== Proteins in tomato leaf phloem exudate during drought and after rewatering ==

Phloem exudate was collected from excised leaves of young tomato plants (cv. Florida Lanai). The cut petioles were held briefly in EDTA, which chelates calcium and stops sieve tubes from sealing, and the exudate was then collected in water for six hours. Plants were droughted by skipping three alternate-day waterings and sampled 29 days after sowing. Other droughted plants were rewatered for two days and sampled at 31 days, each time point with its own well-watered controls.

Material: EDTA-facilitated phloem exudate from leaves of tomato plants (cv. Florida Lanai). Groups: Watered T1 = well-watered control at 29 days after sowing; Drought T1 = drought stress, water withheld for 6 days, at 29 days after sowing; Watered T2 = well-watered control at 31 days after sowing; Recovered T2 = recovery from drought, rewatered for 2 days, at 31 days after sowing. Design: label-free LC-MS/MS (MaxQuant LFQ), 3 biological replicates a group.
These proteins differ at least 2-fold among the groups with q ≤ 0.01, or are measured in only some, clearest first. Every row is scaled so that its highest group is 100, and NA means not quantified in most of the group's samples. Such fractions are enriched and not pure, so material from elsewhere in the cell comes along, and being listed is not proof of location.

- A0A3Q7EUR9 (WD_REPEATS_REGION domain-containing protein)  Watered T1 = 100, Drought T1 = 9, Watered T2 = 87, Recovered T2 = 72
- LOC101260248 (FAS1 domain-containing protein)  Watered T1 = 72, Drought T1 = 13, Watered T2 = 77, Recovered T2 = 100
- A0A3Q7ELA6 (FAS1 domain-containing protein)  Watered T1 = 100, Drought T1 = 16, Watered T2 = 51, Recovered T2 = 66
- A0A3Q7H7G9 (Heparanase-like protein 3)  Watered T1 = 100, Drought T1 = 18, Watered T2 = 35, Recovered T2 = 29
- LOC101254288 (Peptidase A1 domain-containing protein)  Watered T1 = 100, Drought T1 = NA, Watered T2 = 30, Recovered T2 = 28

All five proteins are at their lowest in exudate from droughted plants, and rise again after rewatering. Two are FAS1-domain (fasciclin-like) proteins and one is a heparanase-like glycoside hydrolase, which fits reduced cell-wall remodelling under drought; the peptidase A1 protein was not detected in droughted exudate. EDTA exudation also releases proteins from neighbouring non-phloem cells, so not every protein here need travel in the sieve tubes.